**Aorta proteome of Ldlr-deficient mice fed chow or high-fat diet for 3 or 6 months**

Mice lacking the LDL receptor clear LDL poorly, and on a high-fat diet they become strongly hypercholesterolemic and develop atherosclerotic plaques in the aorta that grow more advanced with time. Whole aortae were taken after 3 or 6 months on regular chow or high-fat diet. Aortae from several mice were pooled for each sample, so each sample is a pool and not a single animal. The tissue was analysed as a total proteome, without enrichment for modified peptides.

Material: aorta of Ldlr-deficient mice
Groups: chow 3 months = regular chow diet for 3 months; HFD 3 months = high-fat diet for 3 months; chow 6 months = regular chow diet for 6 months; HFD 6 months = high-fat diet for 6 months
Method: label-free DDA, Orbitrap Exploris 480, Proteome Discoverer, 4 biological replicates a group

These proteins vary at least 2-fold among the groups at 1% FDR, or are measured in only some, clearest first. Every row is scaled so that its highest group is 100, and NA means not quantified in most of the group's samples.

Gene name	Description	chow 3 months	HFD 3 months	chow 6 months	HFD 6 months
C1qc	Complement C1q subcomponent subunit C	<1	35	4	100
Comp	Cartilage oligomeric matrix protein	2	29	2	100
Vcam1	Vascular cell adhesion protein 1	6	20	5	100
Lgals3	Galectin-3	6	54	9	100
Fabp5	Fatty acid-binding protein 5	5	64	5	100
Tnc	Tenascin	7	21	6	100
Mgp	Matrix Gla protein	5	18	7	100
Col12a1	Collagen alpha-1(XII) chain	8	20	11	100
Cd5l	CD5 antigen-like	6	74	8	100
C1qb	Complement C1q subcomponent subunit B	5	37	6	100
Hexb	Beta-hexosaminidase subunit beta	7	35	10	100
Hexa	Beta-hexosaminidase subunit alpha	5	17	4	100
Lyz2	Lysozyme C-2	10	42	14	100
Ctsl	Procathepsin L	NA	29	3	100
Ctsd	Cathepsin D	15	52	17	100
Chad	Chondroadherin	4	10	3	100
Pltp	Phospholipid transfer protein	5	22	6	100
Fn1	Fibronectin	12	27	13	100
Mmp2	72 kDa type IV collagenase	4	16	8	100
P01656	Ig kappa chain V-III region MOPC 70	5	32	19	100
Serpina1e	Alpha-1-antitrypsin 1-5	100	36	59	11
Ctsz	Cathepsin Z	6	73	11	100
Prg4	Proteoglycan 4	5	15	5	100
Mmp3	Matrix metallopeptidase 3	12	15	13	100
Lamp2	Lysosome-associated membrane glycoprotein 2	16	42	22	100
Cotl1	Coactosin-like protein	7	36	6	100
Clu	Clusterin	22	39	24	100
Mmp12	Macrophage metalloelastase	9	25	8	100
Igkv5-39	Immunoglobulin kappa variable 5-39	10	24	22	100
Saa4	Serum amyloid A-4 protein	18	44	20	100
Atp6v1e1	V-type proton ATPase subunit E 1	15	42	14	100
Psap	Prosaposin	6	37	12	100
Lcp1	Plastin-2	11	31	10	100
Apoe	Apolipoprotein E	25	100	20	87
Ctsb	Cathepsin B	15	55	12	100
Atp6v1b2	V-type proton ATPase subunit B, brain isoform	17	67	17	100
Cndp2	Cytosolic non-specific dipeptidase	23	54	28	100
Capg	Macrophage-capping protein	19	45	29	100
Ighg2b	Immunoglobulin heavy constant gamma 2B	20	39	31	100
Coro1a	Coronin-1A	13	47	13	100
Igkv13-85	Immunoglobulin kappa chain variable 13-85	NA	7	5	100
Ckm	Creatine kinase M-type	100	78	55	25
Aldob	Fructose-bisphosphate aldolase B	47	100	4	15
Col14a1	Collagen alpha-1(XIV) chain	30	41	21	100
Ecm1	Extracellular matrix protein 1	19	50	33	100
Calm2	Calmodulin-2	100	86	86	9
Ptgr3	Prostaglandin reductase-3	8	43	19	100
Atp6v1a	V-type proton ATPase catalytic subunit A	17	53	18	100
Htra4	Serine protease HTRA4	NA	8	NA	100
Niban2	Protein Niban 2	21	43	23	100
Fmod	Fibromodulin	17	35	20	100
Plec	Plectin	28	50	36	100
Atp6v1h	V-type proton ATPase subunit H	14	38	18	100
Igkc	Immunoglobulin kappa constant	16	46	29	100
H1-5	Histone H1.5	57	100	20	77
Ighm	Immunoglobulin heavy constant mu	22	62	29	100
Gsta3	Glutathione S-transferase A3	100	70	39	15
P01644	Ig kappa chain V-V region HP R16.7	10	17	12	100
Ppt1	Palmitoyl-protein thioesterase 1	10	17	13	100
Mvp	Major vault protein	21	33	40	100
C1qa	Complement C1q subcomponent subunit A	26	45	26	100
Vat1	Synaptic vesicle membrane protein VAT-1 homolog	35	59	41	100
Rpl31	Large ribosomal subunit protein eL31	52	100	8	42
H1-0	Histone H1.0	100	89	60	26
Ppic	Peptidyl-prolyl cis-trans isomerase C	14	53	21	100
S100a6	Protein S100-A6	93	100	85	18
Dpep1	Dipeptidase 1	88	61	100	31
Rpl35	Large ribosomal subunit protein uL29	52	100	16	38
Tmsb10	Thymosin beta-10	31	72	28	100
Fbln2	Fibulin-2	17	23	28	100
Anxa8	Annexin A8	NA	10	NA	100
Uap1l1	UDP-N-acetylhexosamine pyrophosphorylase-like protein 1	12	29	26	100
Itih1	Inter-alpha-trypsin inhibitor heavy chain H1	31	56	34	100
C1qtnf5	Complement C1q tumor necrosis factor-related protein 5	10	17	37	100
Cnn1	Calponin-1	94	79	100	38
Apob	Apolipoprotein B-100	30	98	32	100
Cnpy2	Protein canopy homolog 2	11	13	18	100
S100a4	Protein S100-A4	34	56	48	100
Srpx2	Sushi repeat-containing protein SRPX2	21	39	30	100
Pdlim7	PDZ and LIM domain protein 7	91	78	100	38
Col5a1	Collagen alpha-1(V) chain	100	64	67	12
Cnn3	Calponin-3	84	69	100	36
Pgm1	Phosphoglucomutase-1	100	80	75	35
Zyx	Zyxin	56	65	100	32
Fkbp10	Peptidyl-prolyl cis-trans isomerase FKBP10	31	30	12	100
Pgm5	Phosphoglucomutase-like protein 5	91	62	100	34
Ighv1-82	Immunoglobulin heavy variable 1-82	27	54	32	100
Clec11a	C-type lectin domain family 11 member A	NA	13	16	100
F2	Prothrombin	41	70	31	100
Tagln	Transgelin	89	69	100	41
Csrp1	Cysteine and glycine-rich protein 1	72	61	100	32
C1s1	Complement C1s-1 subcomponent	13	27	11	100
Cst3	Cystatin-C	18	38	23	100
Glul	Glutamine synthetase	100	87	34	27
Plekho2	Pleckstrin homology domain-containing family O member 2	81	16	100	27
Tpm1	Tpm1 protein	100	69	89	37
M6pr	Cation-dependent mannose-6-phosphate receptor	13	9	21	100
Tgfbi	Transforming growth factor-beta-induced protein ig-h3	35	41	37	100
Pld3	5'-3' exonuclease PLD3	NA	18	NA	100
Ldb3	LIM domain-binding protein 3	80	74	100	34
Lamp1	Lysosome-associated membrane glycoprotein 1	8	14	13	100
Xdh	Xanthine dehydrogenase/oxidase	19	25	26	100
Cald1	Caldesmon 1	92	93	100	27
Apoa4	Apolipoprotein A-IV	53	100	36	83
Enah	Protein enabled homolog	84	76	100	28
Angptl2	Angiopoietin-related protein 2	17	45	40	100
Itgb2	Integrin beta	NA	15	NA	100
Ndufa7	NADH dehydrogenase [ubiquinone] 1 alpha subcomplex subunit 7	100	78	44	21
Itih3	Inter-alpha-trypsin inhibitor heavy chain H3	26	66	15	100
Kgd4	Alpha-ketoglutarate dehydrogenase component 4	100	84	58	18
Iqgap1	Ras GTPase-activating-like protein IQGAP1	36	56	36	100
Ank1	Ankyrin-1	100	89	69	21
Pgam2	Phosphoglycerate mutase 2	100	80	54	35
Gusb	Beta-glucuronidase	NA	10	NA	100
Gpd1	Glycerol-3-phosphate dehydrogenase	88	100	36	46
Serpina3n	Serine protease inhibitor A3N	20	91	17	100
Erp29	Endoplasmic reticulum resident protein 29	27	80	31	100
Eef1b2	Eukaryotic translation elongation factor 1 beta 2	28	35	27	100
H1-1	Histone H1.1	26	100	9	52
Synpo2	Synaptopodin-2	88	73	100	38
Cpq	Carboxypeptidase Q	29	27	18	100
H2-D1	H-2 class I histocompatibility antigen, D-B alpha chain	27	35	24	100
Rps15	Small ribosomal subunit protein uS19	85	100	21	25
Myh11	Myosin-11	94	72	100	42
Ssr4	Signal sequence receptor subunit delta	33	48	44	100
Ighg3	Immunoglobulin heavy constant gamma 3	18	33	28	100
Gstm1	Glutathione S-transferase Mu 1	90	66	100	46
Ucp1	Mitochondrial brown fat uncoupling protein 1	40	61	20	100
Me1	NADP-dependent malic enzyme	100	54	71	28
Csrp2	Cysteine and glycine-rich protein 2	88	97	100	40
C5	Complement C5	25	54	42	100
Map2k1	Dual specificity mitogen-activated protein kinase kinase 1	56	84	100	9
Ltbp1	Latent-transforming growth factor beta-binding protein 1	95	100	61	32
Pawr	PRKC apoptosis WT1 regulator protein	100	98	96	32
C4b	Complement C4-B	37	54	36	100
Ppp1r12a	Protein phosphatase 1 regulatory subunit 12A	100	90	93	39
Dmd	Dystrophin	90	67	100	42
Aoc3	Amine oxidase [copper-containing] 3	95	68	100	46
Ak1	Adenylate kinase isoenzyme 1	100	80	64	42
Ltbp2	Latent-transforming growth factor beta-binding protein 2	18	36	14	100
Rab7a	Ras-related protein Rab-7a	41	58	35	100
Hsd17b11	Estradiol 17-beta-dehydrogenase 11	39	51	46	100
Cfh	Complement factor H	37	62	35	100
Tes	Testin	74	75	100	36
Tpm2	Tropomyosin beta chain	97	78	100	42
Mb	Myoglobin	100	75	68	33
Flna	Filamin-A	94	73	100	47
Ergic1	Endoplasmic reticulum-Golgi intermediate compartment protein 1	26	33	48	100
Arl8b	ADP-ribosylation factor-like protein 8B	18	52	19	100
Gucy1a1	Guanylate cyclase soluble subunit alpha-1	100	59	84	16
Tpp1	Tripeptidyl-peptidase 1	27	61	33	100
Cp	Ceruloplasmin	55	90	42	100
Mylk	Myosin light chain kinase, smooth muscle	86	74	100	45
Dstn	Destrin	92	65	100	42
H1-4	Histone H1.4	100	90	69	47
Epdr1	Mammalian ependymin-related protein 1	100	62	92	31
Phpt1	14 kDa phosphohistidine phosphatase	46	32	100	38
Eif4b	Eukaryotic translation initiation factor 4B	57	100	23	15
Cap2	Adenylyl cyclase-associated protein 2	100	73	71	32
Hmgb1	High mobility group protein B1	92	100	61	34
Sgcb	Beta-sarcoglycan	100	82	98	36
Cavin2	Caveolae-associated protein 2	93	69	100	41
Ighg2c	Immunoglobulin heavy constant gamma 2C	33	58	39	100
Abhd12	Lysophosphatidylserine lipase ABHD12	17	61	30	100
Acta2	Actin, aortic smooth muscle	92	80	100	49
Pbxip1	Pre-B-cell leukemia transcription factor-interacting protein 1	78	53	100	28
Tmed9	Transmembrane emp24 domain-containing protein 9	35	66	45	100
Pdlim3	PDZ and LIM domain protein 3	79	74	100	39
H1-3	Histone H1.3	93	100	57	42
Thbs1	Thrombospondin-1	28	62	33	100
Col1a2	Collagen alpha-2(I) chain	100	83	62	31
Sec24d	Sec24-related gene family, member D (S. cerevisiae)	15	36	74	100
Reep5	Receptor expression-enhancing protein	46	100	64	25
Stx7	Syntaxin-7	19	56	32	100
Acat2	Acetyl-CoA acetyltransferase, cytosolic	100	63	52	17
Oxct1	Succinyl-CoA:3-ketoacid coenzyme A transferase 1, mitochondrial	100	84	91	36
Pygb	Glycogen phosphorylase, brain form	80	70	100	40
Rps19	40S ribosomal protein S19	67	100	33	91
Gstz1	Maleylacetoacetate isomerase	100	78	27	28
Sorbs2	Sorbin and SH3 domain-containing protein 2	100	76	90	39
Acan	Aggrecan core protein	27	46	41	100
Filip1l	Filamin A-interacting protein 1-like	90	68	100	36
Pecam1	Platelet endothelial cell adhesion molecule	100	65	95	31
Ilk	Scaffold protein ILK	94	75	100	47
Hsd17b4	Peroxisomal multifunctional enzyme type 2	37	64	40	100
Itga8	Integrin alpha-8	92	70	100	45
Tagln2	Transgelin-2	82	69	100	49
Snd1	Staphylococcal nuclease domain-containing protein 1	41	66	62	100
Slmap	Sarcolemmal membrane-associated protein	76	53	100	43
Anxa4	Annexin A4	47	67	62	100
Cd109	CD109 antigen	33	37	53	100
Sgce	Epsilon-sarcoglycan	100	65	87	35
Dpp7	Dipeptidyl peptidase 2	26	62	31	100
Parva	Alpha-parvin	93	80	100	48
Mcpt4	Mast cell protease 4	61	40	100	94
Vtn	Vitronectin	37	62	57	100
Scarb2	Lysosome membrane protein 2	34	63	46	100
Serpinc1	Antithrombin-III	45	63	100	50
Sorbs3	Vinexin	94	81	100	39
Rpl27a	Large ribosomal subunit protein uL15	35	68	36	100
Hp	Haptoglobin	39	98	35	100
Vps26a	Vacuolar protein sorting-associated protein 26A	21	61	45	100
Cma1	Chymase	47	31	100	72
Tln1	Talin-1	93	74	100	49
Cyrib	CYFIP-related Rac1 interactor B	100	85	97	34
Gstp1	Glutathione S-transferase P 1	100	81	85	50
Mcam	Cell surface glycoprotein MUC18	80	47	100	36
Cavin3	Caveolae-associated protein 3	85	68	100	43
Rpl36	Large ribosomal subunit protein eL36	68	100	44	28
Rpl21	Large ribosomal subunit protein eL21	41	55	65	100
Gda	Guanine deaminase	36	53	48	100
Frzb	Secreted frizzled-related protein 3	45	33	23	100
Sirt2	NAD-dependent protein deacetylase sirtuin-2	71	100	46	22
S100a11	Protein S100-A11	48	100	23	95
Igkv12-44	Immunoglobulin kappa variable 12-44	43	87	19	100
Hpca	Neuron-specific calcium-binding protein hippocalcin	100	95	33	19
Ccdc80	Coiled-coil domain-containing protein 80	27	38	22	100
Nebl	LIM zinc-binding domain-containing Nebulette	62	48	100	27
Pcmt1	Protein-L-isoaspartate O-methyltransferase	100	74	84	28
Anpep	Aminopeptidase N	48	58	50	100
Smtn	Smoothelin	93	93	100	50
Lrrc59	Leucine-rich repeat-containing protein 59	36	68	34	100
Myh9	Myosin-9	53	81	43	100
Abi3bp	ABI family member 3-binding protein	100	90	84	39
Sntb1	Beta-1-syntrophin	89	61	100	37
Eml1	Echinoderm microtubule-associated protein-like 1	85	69	100	43
F3	Tissue factor	50	100	26	25
Serpina3k	Serine protease inhibitor A3K	100	68	77	49
Atp5mk	ATP synthase F(0) complex subunit k, mitochondrial	96	73	100	27
Adh1	Alcohol dehydrogenase 1	100	78	66	36
Col2a1	Collagen alpha-1(II) chain	NA	23	NA	100
Tpm4	Tropomyosin alpha-4 chain	38	71	40	100
Ndufs2	NADH dehydrogenase [ubiquinone] iron-sulfur protein 2, mitochondrial	100	65	60	36
Gna13	Guanine nucleotide-binding protein subunit alpha-13	35	39	43	100
Hk3	Hexokinase-3	NA	20	NA	100
Ca1	Carbonic anhydrase 1	100	82	80	33
Scara3	Scavenger receptor class A member 3	55	21	100	90
Pfkm	ATP-dependent 6-phosphofructokinase, muscle type	100	66	79	40
Vasp	Vasodilator-stimulated phosphoprotein	92	80	100	42
Lpp	Lipoma-preferred partner homolog	91	89	100	47
Ndufs6	NADH dehydrogenase [ubiquinone] iron-sulfur protein 6, mitochondrial	100	62	38	26
Prkg1	cGMP-dependent protein kinase 1	95	73	100	43
Myl1	Myosin light chain 1/3, skeletal muscle isoform	97	100	39	25
Aebp1	Adipocyte enhancer-binding protein 1	50	60	62	100
Rab18	Ras-related protein Rab-18	31	62	56	100
Apoc1	Apolipoprotein C-I	50	100	45	78
Copa	Coatomer subunit alpha	47	60	56	100
Fabp3	Fatty acid-binding protein, heart	100	82	37	39
Gatd3	Glutamine amidotransferase-like class 1 domain-containing protein 3, mitochondrial	100	83	72	36
Prep	Prolyl endopeptidase	30	59	100	75
Msrb3	Peptide-methionine (R)-S-oxide reductase	76	41	100	41
Sec61a1	Protein transport protein Sec61 subunit alpha isoform 1	29	48	55	100
Ostf1	Osteoclast-stimulating factor 1	31	79	33	100
Bpgm	Bisphosphoglycerate mutase	100	96	76	32
Map1b	Microtubule-associated protein 1B	100	82	92	47
Jph2	Junctophilin-2	100	87	94	32
Fbn1	Fibrillin-1	80	91	100	33
Slc4a1	Band 3 anion transport protein	100	86	84	36
Cpn2	Carboxypeptidase N subunit 2	32	93	36	100
Ssr1	Signal sequence receptor subunit alpha	28	34	28	100
Sgcd	Delta-sarcoglycan	79	64	100	37
Mtdh	Protein LYRIC	80	62	100	37
Rbm3	RNA-binding protein 3	89	100	50	37
Hspa2	Heat shock-related 70 kDa protein 2	98	78	100	46
Sdf2l1	Stromal cell-derived factor 2-like protein 1	NA	80	26	100
Azgp1	Zinc-alpha-2-glycoprotein	33	43	50	100
Mlec	Malectin	45	47	36	100
Gdi1	Rab GDP dissociation inhibitor alpha	95	67	100	47
Ckap4	Cytoskeleton-associated protein 4	56	80	49	100
Serpina1d	Alpha-1-antitrypsin 1-4	100	67	58	46
Hba-a1	Alpha globin 1	100	90	83	44
Ighv1-26	Immunoglobulin heavy variable 1-26	46	31	59	100
Ltbp4	Latent-transforming growth factor beta-binding protein 4	100	36	54	31
Plin4	Perilipin-4	82	75	100	45
Sorbs1	Sorbin and SH3 domain-containing protein 1	82	59	100	40
Itga5	Integrin alpha-5	40	45	76	100
Fmo1	Flavin-containing monooxygenase 1	85	65	100	42
Aldh1a1	Aldehyde dehydrogenase 1A1	100	76	72	44
Uso1	General vesicular transport factor p115	29	85	65	100
Txndc5	Thioredoxin domain-containing protein 5	44	59	56	100
Hnrnpa1	Heterogeneous nuclear ribonucleoprotein A1	100	90	44	29
Dad1	Dolichyl-diphosphooligosaccharide--protein glycosyltransferase subunit DAD1	39	38	47	100
Hrg	Histidine-rich glycoprotein	50	85	48	100
Myof	Myoferlin	40	80	49	100
Copz1	Coatomer subunit zeta-1	29	74	51	100
Smoc1	SPARC-related modular calcium-binding protein 1	84	100	83	42
Sgcg	Gamma-sarcoglycan	71	62	100	39
Rpsa	Small ribosomal subunit protein uS2	48	72	62	100
Rpl9-ps6	60S ribosomal protein L9	56	74	38	100
Samhd1	Deoxynucleoside triphosphate triphosphohydrolase SAMHD1	50	87	37	100
Itih4	Inter alpha-trypsin inhibitor, heavy chain 4	48	77	46	100
Crip2	Cysteine-rich protein 2	94	100	98	48
Hapln1	Hyaluronan and proteoglycan link protein 1	46	51	85	100
Atp6v0a1	V-type proton ATPase 116 kDa subunit a 1	39	47	29	100
Gstt1	Glutathione S-transferase theta-1	98	100	92	41
Ca2	Carbonic anhydrase 2	100	80	75	37
Rock1	Rho-associated protein kinase 1	97	73	100	48
Igha	Immunoglobulin heavy constant alpha	46	56	62	100
Trim28	Transcription intermediary factor 1-beta	43	35	63	100
Itih2	Inter-alpha-trypsin inhibitor heavy chain H2	100	84	37	93
Cfb	Complement factor B	51	100	47	90
Lman1	Protein ERGIC-53	34	61	39	100
Asah1	Acid ceramidase	27	41	54	100
Cav2	Caveolin-2	100	57	89	38
Ptbp1	Polypyrimidine tract-binding protein 1	100	49	28	31
Adsl	Adenylosuccinate lyase	89	100	76	29
Clic1	Chloride intracellular channel protein 1	49	65	59	100
Sptb	Spectrin beta chain	100	82	78	34
Rps25	40S ribosomal protein S25	70	100	49	86
Mapk1	Mitogen-activated protein kinase 1	53	59	46	100
Hmgcs2	Hydroxymethylglutaryl-CoA synthase, mitochondrial	87	48	100	44
Aspn	Asporin	77	52	100	48
Myadm	Myeloid-associated differentiation marker	42	34	83	100
Arhgdib	Rho GDP-dissociation inhibitor 2	62	100	32	87
Thsd4	Thrombospondin type-1 domain-containing protein 4	64	45	100	51
Snx18	Sorting nexin	100	63	83	41
Spon1	Spondin-1	31	49	100	80
Eml2	Echinoderm microtubule-associated protein-like 2	97	46	100	54
Cast	Calpain inhibitor	100	93	70	35
H2az2	Histone H2A.V	94	100	60	44
Vcan	Versican core protein	59	49	100	63
Rpl23a	Large ribosomal subunit protein uL23	98	100	41	72
Ak3	GTP:AMP phosphotransferase AK3, mitochondrial	100	62	90	49
Gm10320	Predicted pseudogene 10320	39	54	31	100
Macroh2a2	Core histone macro-H2A.2	100	61	85	30
Rpl19	Large ribosomal subunit protein eL19	64	100	30	84
Flnb	Filamin-B	50	63	49	100
Rpl8	Large ribosomal subunit protein uL2	56	100	42	71
Lasp1	LIM and SH3 domain protein 1	95	100	63	47
Serpinf1	Pigment epithelium-derived factor	46	100	48	99
Ppp1r14a	Protein phosphatase 1 regulatory subunit 14A	100	41	55	31
Macrod1	ADP-ribose glycohydrolase MACROD1	100	71	74	42
Rpl26	60S ribosomal protein L26	77	100	48	55
Orm2	Alpha-1-acid glycoprotein 2	63	100	45	97
Lmod1	Leiomodin-1	91	73	100	48
Rps7	Small ribosomal subunit protein eS7	100	99	38	73
Suclg1	Succinate--CoA ligase [ADP/GDP-forming] subunit alpha, mitochondrial	100	81	53	43
Eif3a	Eukaryotic translation initiation factor 3 subunit A	93	100	66	35
Gpld1	Glycosyl-phosphatidylinositol-specific phospholipase D	32	100	56	83
Emilin1	EMILIN-1	73	100	50	75
Nceh1	Neutral cholesterol ester hydrolase 1	NA	37	NA	100
Ldhb	L-lactate dehydrogenase B chain	100	66	96	47
Sgpl1	Sphingosine-1-phosphate lyase 1	NA	41	NA	100
Stt3a	Dolichyl-diphosphooligosaccharide--protein glycosyltransferase subunit STT3A	55	55	43	100
Psmd7	26S proteasome non-ATPase regulatory subunit 7	43	41	81	100
Ctss	Cathepsin S	NA	33	NA	100
C9	Complement component C9	49	92	36	100
Ndufb3	NADH dehydrogenase [ubiquinone] 1 beta subcomplex subunit 3	100	82	60	44
Cav1	Caveolin-1	100	74	96	49
Npnt	Nephronectin	76	56	100	47
Paics	Bifunctional phosphoribosylaminoimidazole carboxylase/phosphoribosylaminoimidazole succinocarboxamide synthetase	36	64	52	100
Sparc	Osteonectin	39	56	40	100
Gpx3	Glutathione peroxidase 3	60	50	61	100
Ptpa	Serine/threonine-protein phosphatase 2A activator	95	100	90	43
Sun2	SUN domain-containing protein 2	94	98	100	47
Pygm	Glycogen phosphorylase, muscle form	100	63	75	47
Sncg	Gamma-synuclein	48	84	49	100
Akr1b10	Aldo-keto reductase family 1, member B10 (aldose reductase)	100	55	88	46
Prkar2b	cAMP-dependent protein kinase type II-beta regulatory subunit	100	75	41	54
Ugdh	UDP-glucose 6-dehydrogenase	53	57	38	100
Puf60	Poly(U)-binding-splicing factor PUF60	47	42	99	100
Inmt	Indolethylamine N-methyltransferase	100	70	93	46
Plcb4	1-phosphatidylinositol 4,5-bisphosphate phosphodiesterase	76	65	100	46
Tst	Thiosulfate sulfurtransferase	100	44	78	44
Col4a2	Collagen alpha-2(IV) chain	59	48	92	100
Rps20	Small ribosomal subunit protein uS10	62	100	49	86
Unc45a	Protein unc-45 homolog A	100	53	89	45
Rps23	Small ribosomal subunit protein uS12	49	100	41	58
Rps26	Small ribosomal subunit protein eS26	66	98	47	100
Snx3	Sorting nexin-3	49	58	51	100
H2ac25	Histone H2A type 3	69	100	47	51
Rab5b	Ras-related protein Rab-5B	78	53	100	46
Napa	Alpha-soluble NSF attachment protein	46	74	80	100
Qdpr	Dihydropteridine reductase	100	74	75	44
Dynll2	Dynein light chain 2, cytoplasmic	100	83	81	48
Cycs	Cytochrome c, somatic	100	46	45	96
Psmc1	26S proteasome regulatory subunit 4	45	89	79	100
Pi16	Peptidase inhibitor 16	100	81	95	50
Pck1	Phosphoenolpyruvate carboxykinase, cytosolic [GTP]	100	66	57	46
Adcy5	Adenylate cyclase type 5	62	51	100	47
Copg1	Coatomer subunit gamma-1	47	95	49	100
Cox5b	Cytochrome c oxidase subunit 5B, mitochondrial	100	61	53	46
Uqcrfs1	Cytochrome b-c1 complex subunit Rieske, mitochondrial	100	68	47	51
Lmnb2	Lamin-B2	48	71	100	65
Ndufa4	Cytochrome c oxidase subunit NDUFA4	100	99	72	50
Vapa	Vesicle-associated membrane protein-associated protein A	80	100	70	48
Slc25a20	Mitochondrial carnitine/acylcarnitine carrier protein	87	73	49	100

Proteins typical of plaque macrophages and foam cells, including C1q subunits, galectin-3, CD5 antigen-like, lysozyme, cathepsins, lysosomal hexosaminidases and macrophage metalloelastase (Mmp12), peak at 6 months of high-fat feeding. The adhesion molecule Vcam1 and matrix remodelling proteins such as tenascin, fibronectin, Col12a1 and Mmp2/Mmp3 follow the same pattern. Erythrocyte spectrin is highest in young chow-fed aortae, which probably reflects residual blood rather than the vessel wall itself.